Protein levels in human umbilical vein endothelial cells exposed to increasing doses of glyoxal

Primary human umbilical vein endothelial cells were left untreated or exposed to 0.5 or 1 mM glyoxal for 48 hours. Glyoxal is a reactive dicarbonyl that enters cells and modifies lysine residues non-enzymatically, forming carboxymethyllysine, one of the most abundant advanced glycation end products. Such products accumulate with age and in diabetes. Whole-cell proteomes were compared to see how cells respond to this glycation load.

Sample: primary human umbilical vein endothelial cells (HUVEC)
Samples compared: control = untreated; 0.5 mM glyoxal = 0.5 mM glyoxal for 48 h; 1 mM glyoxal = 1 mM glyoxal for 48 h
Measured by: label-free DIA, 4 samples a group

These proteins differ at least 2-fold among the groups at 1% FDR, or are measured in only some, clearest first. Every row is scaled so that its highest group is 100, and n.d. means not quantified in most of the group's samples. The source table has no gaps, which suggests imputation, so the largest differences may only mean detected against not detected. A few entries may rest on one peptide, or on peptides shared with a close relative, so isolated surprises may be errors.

HMOX1 (Heme oxygenase 1): control = 3, 0.5 mM glyoxal = 65, 1 mM glyoxal = 100; TRIM52 (E3 ubiquitin-protein ligase TRIM52): control = 2, 0.5 mM glyoxal = 64, 1 mM glyoxal = 100; RNF149 (E3 ubiquitin-protein ligase RNF149): control = 16, 0.5 mM glyoxal = 33, 1 mM glyoxal = 100; MOB1A (MOB kinase activator 1A): control = 25, 0.5 mM glyoxal = 78, 1 mM glyoxal = 100; S100P (Protein S100-P): control = 11, 0.5 mM glyoxal = 37, 1 mM glyoxal = 100; NIBAN1 (Protein Niban 1): control = 17, 0.5 mM glyoxal = 46, 1 mM glyoxal = 100; HSPG2 (Basement membrane-specific heparan sulfate proteoglycan core protein): control = 100, 0.5 mM glyoxal = 60, 1 mM glyoxal = 33; SLC25A1 (Tricarboxylate transport protein, mitochondrial): control = 34, 0.5 mM glyoxal = 73, 1 mM glyoxal = 100; SMARCA5 (SWI/SNF-related matrix-associated actin-dependent regulator of chromatin subfamily A member 5): control = 23, 0.5 mM glyoxal = 62, 1 mM glyoxal = 100; SLC3A2 (Amino acid transporter heavy chain SLC3A2): control = 32, 0.5 mM glyoxal = 65, 1 mM glyoxal = 100; PSAT1 (Phosphoserine aminotransferase): control = 33, 0.5 mM glyoxal = 88, 1 mM glyoxal = 100; SULF1 (Extracellular sulfatase Sulf-1): control = 100, 0.5 mM glyoxal = 55, 1 mM glyoxal = 20; PCK2 (Phosphoenolpyruvate carboxykinase [GTP], mitochondrial): control = 46, 0.5 mM glyoxal = 90, 1 mM glyoxal = 100; AIF1L (Allograft inflammatory factor 1-like): control = 100, 0.5 mM glyoxal = 52, 1 mM glyoxal = 29; GCLM (Glutamate--cysteine ligase regulatory subunit): control = 39, 0.5 mM glyoxal = 77, 1 mM glyoxal = 100; SARS1 (Serine--tRNA ligase, cytoplasmic): control = 38, 0.5 mM glyoxal = 72, 1 mM glyoxal = 100; PGM1 (Phosphoglucomutase-1): control = 34, 0.5 mM glyoxal = 80, 1 mM glyoxal = 100; TRUB1 (Pseudouridylate synthase TRUB1): control = 40, 0.5 mM glyoxal = 85, 1 mM glyoxal = 100; C1QTNF5 (Complement C1q tumor necrosis factor-related protein 5): control = 100, 0.5 mM glyoxal = 62, 1 mM glyoxal = 33; ASB6 (Ankyrin repeat and SOCS box protein 6): control = 36, 0.5 mM glyoxal = 70, 1 mM glyoxal = 100; NDRG1 (Protein NDRG1): control = 44, 0.5 mM glyoxal = 63, 1 mM glyoxal = 100; SLC7A11 (Cystine/glutamate transporter): control = 32, 0.5 mM glyoxal = 75, 1 mM glyoxal = 100; MYCT1 (Myc target protein 1): control = 42, 0.5 mM glyoxal = 52, 1 mM glyoxal = 100; GARS1 (Glycine--tRNA ligase): control = 46, 0.5 mM glyoxal = 79, 1 mM glyoxal = 100; PHLDA3 (Pleckstrin homology-like domain family A member 3): control = 40, 0.5 mM glyoxal = 57, 1 mM glyoxal = 100; OXSR1 (Serine/threonine-protein kinase OSR1): control = 37, 0.5 mM glyoxal = 72, 1 mM glyoxal = 100.
PRIM2 (DNA primase large subunit): control = 100, 0.5 mM glyoxal = 70, 1 mM glyoxal = 41; LRRK1 (Leucine-rich repeat serine/threonine-protein kinase 1): control = 47, 0.5 mM glyoxal = 85, 1 mM glyoxal = 100; S1PR1 (Sphingosine 1-phosphate receptor 1): control = 48, 0.5 mM glyoxal = 70, 1 mM glyoxal = 100; ASNS (Asparagine synthetase [glutamine-hydrolyzing]): control = 41, 0.5 mM glyoxal = 100, 1 mM glyoxal = 82; STAT1 (Signal transducer and activator of transcription 1-alpha/beta): control = 100, 0.5 mM glyoxal = 71, 1 mM glyoxal = 42; CDKN1A (Cyclin-dependent kinase inhibitor 1): control = 41, 0.5 mM glyoxal = 52, 1 mM glyoxal = 100; SLC30A9 (Proton-coupled zinc antiporter SLC30A9, mitochondrial): control = 46, 0.5 mM glyoxal = 100, 1 mM glyoxal = 97; STAB1 (Stabilin-1): control = 100, 0.5 mM glyoxal = 77, 1 mM glyoxal = 49; PLPP3 (Phospholipid phosphatase 3): control = 43, 0.5 mM glyoxal = 60, 1 mM glyoxal = 100; ARHGAP35 (Rho GTPase-activating protein 35): control = 39, 0.5 mM glyoxal = 100, 1 mM glyoxal = 94; PLAUR (Urokinase plasminogen activator surface receptor): control = 42, 0.5 mM glyoxal = 66, 1 mM glyoxal = 100; SQSTM1 (Sequestosome-1): control = 47, 0.5 mM glyoxal = 62, 1 mM glyoxal = 100; RRM1 (Ribonucleoside-diphosphate reductase large subunit): control = 100, 0.5 mM glyoxal = 67, 1 mM glyoxal = 47; GINS3 (DNA replication complex GINS protein PSF3): control = 100, 0.5 mM glyoxal = 74, 1 mM glyoxal = 44; SPC25 (Kinetochore protein Spc25): control = 100, 0.5 mM glyoxal = 88, 1 mM glyoxal = 46; COL8A1 (Collagen alpha-1(VIII) chain): control = 100, 0.5 mM glyoxal = 77, 1 mM glyoxal = 46; GINS2 (DNA replication complex GINS protein PSF2): control = 100, 0.5 mM glyoxal = 72, 1 mM glyoxal = 47; RPL22L1 (Ribosomal protein eL22-like): control = 100, 0.5 mM glyoxal = 66, 1 mM glyoxal = 46; ANTXR2 (Anthrax toxin receptor 2): control = 47, 0.5 mM glyoxal = 72, 1 mM glyoxal = 100; ENTPD1 (Ectonucleoside triphosphate diphosphohydrolase 1): control = 100, 0.5 mM glyoxal = 74, 1 mM glyoxal = 48.

Proteins that rise with dose include heme oxygenase 1 (HMOX1), the cystine/glutamate transporter SLC7A11 and the glutathione synthesis subunit GCLM, typical targets of the oxidative and electrophilic stress response. They are joined by amino acid synthesis enzymes (PSAT1, and ASNS, which is highest at 0.5 mM) and tRNA synthetases (SARS1, GARS1), which fits an integrated stress response. DNA replication proteins PRIM2 and GINS3 are highest in untreated cells, consistent with glyoxal slowing the cell cycle.